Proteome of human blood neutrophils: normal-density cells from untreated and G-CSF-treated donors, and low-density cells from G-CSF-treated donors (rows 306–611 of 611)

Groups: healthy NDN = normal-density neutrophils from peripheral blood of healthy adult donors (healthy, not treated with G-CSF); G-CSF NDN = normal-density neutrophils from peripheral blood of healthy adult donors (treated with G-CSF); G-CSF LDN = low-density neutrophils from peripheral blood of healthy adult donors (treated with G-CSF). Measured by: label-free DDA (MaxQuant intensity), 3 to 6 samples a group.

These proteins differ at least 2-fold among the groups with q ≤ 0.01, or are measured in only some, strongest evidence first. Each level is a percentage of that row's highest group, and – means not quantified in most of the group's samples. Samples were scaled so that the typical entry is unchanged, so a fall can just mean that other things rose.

gene name	protein id	healthy NDN	G-CSF NDN	G-CSF LDN
SYNE2	Q8WXH0	100	15	19
SMAP2	Q8WU79	100	58	15
RASGRP4	Q8TDF6	100	67	14
GNAS	P63092	100	55	16
LGALS1	P09382	33	100	24
AIFM1	O95831	20	46	100
RPS17	P08708	24	26	100
SON	P18583	13	59	100
MDC1	Q14676	–	13	100
TECR	Q9NZ01	20	60	100
ATP2A2	P16615	23	41	100
MAST3	O60307	100	34	18
GSN	P06396	100	56	31
EEF1A1/EEF1A1P5	P68104	20	64	100
IQGAP2	Q13576	100	58	26
GART	P22102	22	49	100
CAPG	P40121	100	62	22
MACF1	Q9UPN3	19	100	81
FTO	Q9C0B1	15	18	100
LBR	Q14739	100	56	28
HP/HPR	P00738	100	63	21
STK4	Q13043	100	80	24
HNRNPDL	O14979	14	50	100
ANXA5	P08758	100	34	19
MRPS18B	Q9Y676	–	20	100
MAPK3	P27361	100	89	23
MMP25	Q9NPA2	95	100	18
AIMP1	Q12904	18	71	100
TCEA1	P23193	–	22	100
TNFAIP2	Q03169	100	55	22
EIF3D	O15371	21	28	100
UTRN	P46939	100	65	14
PABPC4	Q13310	–	22	100
HEATR1	Q9H583	–	17	100
GUSB	P08236	100	36	14
CDA	P32320	100	72	27
CYB5R4	Q7L1T6	100	72	19
PPP2R5A	Q15172	100	32	17
DGKA	P23743	100	58	21
OPLAH	O14841	67	100	17
BAG4	O95429	15	38	100
FBL	P22087	16	50	100
GGH	Q92820	100	50	28
ANXA4	P09525	100	49	28
HCCS	P53701	–	17	100
RPL37A/RPL37AP8	P61513	–	29	100
MOB3A	Q96BX8	100	62	18
TCN1	P20061	100	53	15
UBE2J1	Q9Y385	20	92	100
TOR4A	Q9NXH8	100	78	19
CD82	P27701	17	100	69
RAB3D	O95716	100	63	23
ASAP1	Q9ULH1	100	67	30
RPS28	P62857	23	37	100
PARP4	Q9UKK3	18	100	50
DYNC1LI2	O43237	17	62	100
PFN1	P07737	100	62	29
RPS2	P15880	22	48	100
LCP1	P13796	100	83	35
EIF4A1	P60842	29	48	100
HK3	P52790	100	91	39
PRKAG1	P54619	100	65	17
PADI2	Q9Y2J8	100	67	29
RASSF2	P50749	100	46	20
NSUN5	Q96P11	17	–	100
GFPT1	Q06210	19	52	100
CD300LF	Q8TDQ1	34	100	20
PRDX5	P30044	100	47	23
MYCBP	Q99417	16	29	100
SIRPA/SIRPB1	P78324	100	98	25
RPS25	P62851	24	34	100
RCOR1	Q9UKL0	–	16	100
GNAQ	P50148	100	45	20
PRKRA	O75569	18	49	100
TBXAS1	P24557	100	72	17
PCM1	Q15154	39	18	100
NOMO2/NOMO3/NOMO1	Q5JPE7	22	58	100
SF3A3	Q12874	22	42	100
UGCG	Q16739	–	28	100
SNRNP40	Q96DI7	28	25	100
SIGLEC9	Q9Y336	46	100	26
U2SURP	O15042	18	36	100
RAP2B	P61225	100	40	22
ROCK1	Q13464	100	73	32
AARS1	P49588	27	46	100
RPS11	P62280	22	36	100
NUDC	Q9Y266	22	40	100
ETFB	P38117	18	58	100
ATP2A3	Q93084	100	47	32
RPL6	Q02878	21	41	100
LILRB2	Q8N423	100	54	22
VPS41	P49754	100	75	18
IQGAP1	P46940	100	87	41
TOMM22	Q9NS69	–	20	100
EIF3I	Q13347	21	53	100
SP100	P23497	21	100	84
APOD	P05090	–	19	100
RPS20	P60866	–	19	100
RP2	O75695	100	53	28
CTBP1	Q13363	28	74	100
GCN1	Q92616	22	48	100
STK38	Q15208	100	20	24
RPL18A	Q02543	22	45	100
TRIP12	Q14669	22	46	100
NRBP1	Q9UHY1	100	68	25
PACS1	Q6VY07	100	55	19
RPL14	P50914	25	42	100
ANKRD13A	Q8IZ07	100	52	25
RPS6	P62753	25	22	100
CASP2	P42575	–	22	100
SAFB	Q15424	25	76	100
LRG1	P02750	76	100	27
WDR1	O75083	100	57	33
POR	P16435	59	100	31
PDIA6	Q15084	28	45	100
PXN	P49023	100	78	28
YBX3	P16989	–	21	100
YWHAZ	P63104	100	62	36
PRKCB	P05771	100	82	31
ARPC3	O15145	100	52	30
DDX23	Q9BUQ8	–	26	100
PLEC	Q15149	99	100	38
RPL27A	P46776	27	43	100
MYADM	Q96S97	100	68	22
SMARCA5	O60264	26	41	100
LIMD2	Q9BT23	100	92	24
MAT2A	P31153	25	64	100
DYSF	O75923	96	100	36
CHD4	Q14839	33	36	100
HCK	P08631	68	100	39
ACTN1	P12814	100	71	38
NAA15	Q9BXJ9	22	34	100
IMPDH1	P20839	100	41	22
ARG1	P05089	100	43	24
RPS3A	P61247	22	48	100
PLCG2	P16885	100	61	31
BASP1	P80723	100	60	25
GNAI2	P04899	100	57	30
SRPRB	Q9Y5M8	30	56	100
CKAP4	Q07065	31	100	72
HOOK3	Q86VS8	100	58	23
EMILIN2	Q9BXX0	–	100	23
CYP4F3	Q08477	100	50	29
ASAH1	Q13510	100	72	30
TP53I11	E9PIK4	100	63	22
APMAP	Q9HDC9	100	70	29
ATP6V1A	P38606	100	78	37
MYO1G	B0I1T2	100	36	24
S100A11	P31949	97	100	34
PSMD1	Q99460	31	55	100
CUL1	Q13616	23	49	100
LAMTOR2	Q9Y2Q5	100	87	29
ALOX5	P09917	100	82	26
CSTB	P04080	100	48	23
FGD3	Q5JSP0	100	97	32
CAPZB	P47756	100	73	35
SNRPG/SNRPGP15	P62308	28	31	100
NDUFS1	P28331	30	46	100
PREX1	Q8TCU6	100	75	25
SPART	Q8N0X7	–	27	100
RPS26/RPS26P11	P62854	30	36	100
ARFGEF1	Q9Y6D6	53	34	100
GLTP	Q9NZD2	100	54	26
CDKN2AIP	Q9NXV6	24	42	100
DHX9	Q08211	34	65	100
AGA	P20933	100	37	–
TPM4	P67936	29	100	41
ACTR2	P61160	100	45	32
CALR	P27797	27	53	100
CORO7	P57737	100	53	33
APAF1	O14727	100	48	36
SORL1	Q92673	33	100	55
BPI	P17213	100	55	29
CYFIP2	Q96F07	100	60	26
MGLL	Q99685	100	35	–
RPL17	P18621	30	26	100
CRISPLD2	Q9H0B8	100	25	–
RPS13	P62277	36	30	100
RBBP4	Q09028	32	63	100
SLC2A3/SLC2A14	P11169	100	75	27
CD93	Q9NPY3	92	100	25
NPM1	P06748	27	52	100
VIM	P08670	100	77	32
NEK9	Q8TD19	89	100	30
TBL1XR1/TBL1X	Q9BZK7	27	28	100
STAT1	P42224	31	63	100
SNRNP200	O75643	41	56	100
MTREX	P42285	–	33	100
ANXA3	P12429	100	78	42
SSR4	P51571	38	49	100
LGALS9	O00182	28	100	66
IGF2R	P11717	100	61	34
PXK	Q7Z7A4	32	27	100
ACO2	Q99798	33	72	100
RCC2	Q9P258	37	49	100
EIF3C/EIF3CL	Q99613	36	69	100
HNRNPA1/HNRNPA1L2	P09651	38	100	83
SLC25A24	Q6NUK1	77	100	29
BCCIP	Q9P287	–	31	100
SMARCA2/SMARCA4	P51531	28	45	100
NPEPPS	P55786	100	75	36
SYMPK	Q92797	30	36	100
KPNA3	O00505	–	30	100
ARPC4	P59998	100	51	34
KIF15	Q9NS87	–	31	100
DDX3X	O00571	34	59	100
PAF1	Q8N7H5	–	36	100
KRI1	Q8N9T8	–	29	100
RPS15A	P62244	35	36	100
SF3B1	O75533	40	47	100
MCEMP1	Q8IX19	100	81	33
NIBAN1	Q9BZQ8	57	100	39
DDB1	Q16531	37	69	100
ANKRD44	Q8N8A2	100	86	37
RAP2C	Q9Y3L5	100	55	35
ARHGAP9	Q9BRR9	100	66	31
PRKAR1A	P10644	91	100	38
UPF1	Q92900	41	47	100
PCBP2	Q15366	37	95	100
ELANE	P08246	100	68	39
PLSCR1	O15162	94	100	38
ARHGEF1	Q92888	100	73	41
APBB1IP	Q7Z5R6	100	81	37
ARPC1B	O15143	100	65	39
MBOAT7	Q96N66	100	94	35
EIF3A	Q14152	42	64	100
ARHGAP45	Q92619	100	46	37
RPS6KA1	Q15418	67	100	41
CTSS	P25774	100	38	37
PRAM1	Q96QH2	100	57	34
QARS1	P47897	38	56	100
PGAM5	Q96HS1	–	34	100
UBA2	Q9UBT2	33	48	100
ETFA	P13804	32	100	85
ANXA7	P20073	100	41	36
ARHGAP1	Q07960	100	75	43
AKR1A1	P14550	100	52	35
DBI	P07108	75	100	34
EIF2S3/EIF2S3B	P41091	38	66	100
ACSL1	P33121	56	100	39
MYL12A/MYL12B/MYL9	P19105	100	69	40
TUFM	P49411	39	67	100
FES	P07332	100	48	35
ILK	Q13418	100	76	38
PGLYRP1	O75594	100	98	35
YWHAB	P31946	100	52	35
ELMO1	Q92556	100	60	36
YARS1	P54577	43	74	100
PACSIN2	Q9UNF0	100	83	41
COPG1	Q9Y678	37	73	100
MSN	P26038	100	91	40
TOP2B	Q02880	36	35	100
PIK3R1	P27986	100	86	41
EIF4A3	P38919	38	45	100
ARAP1	Q96P48	100	69	40
HAGH	Q16775	100	55	38
TCP1	P17987	42	68	100
PRTN3	P24158	100	67	38
ATP5PO	P48047	37	48	100
RPN1	P04843	38	72	100
ATP6V1C1	P21283	93	100	42
CAP1	Q01518	100	92	41
VRK1	Q99986	38	38	100
GYG1	P46976	100	84	44
UNC13D	Q70J99	100	63	44
TPM3	P06753	64	100	43
GSR	P00390	100	59	42
RAB7A	P51149	100	76	47
EPRS1	P07814	40	58	100
CAT	P04040	100	63	49
DHX15	O43143	41	52	100
HNRNPA3	P51991	43	58	100
SUN2	Q9UH99	100	41	42
DNM2	P50570	100	70	41
COASY	Q13057	40	62	100
RAP1B/RAP1BL	P61224	100	65	41
CAPNS1	P04632	100	86	42
ARF6	P62330	100	63	42
INPP5D	Q92835	100	53	44
ADSS2	P30520	100	48	47
SEC63	Q9UGP8	41	54	100
DDX6	P26196	41	62	100
RAB2A	P61019	100	93	42
VASP	P50552	75	100	46
HNRNPR	O43390	48	60	100
PPA1	Q15181	43	62	100
VCL	P18206	100	70	45
SF3B3	Q15393	44	59	100
ARHGAP4	P98171	100	89	47
HMGB2	P26583	100	92	44
PGM1	P36871	100	64	48
IST1	P53990	100	95	45
RAB5C	P51148	100	64	49
ANXA11	P50995	100	72	47
CAB39	Q9Y376	81	100	47
FNBP1	Q96RU3	79	100	47
FLII	Q13045	100	78	50
RAB14	P61106	100	56	47
APPL1	Q9UKG1	100	74	47
NSF	P46459	100	68	49
CPNE1	Q99829	100	69	49
PPIB	P23284	49	65	100
ADGRE5	P48960	68	100	50
SRSF5	Q13243	–	36	100
RFC5	P40937	–	31	100
RTTN	Q86VV8	–	45	100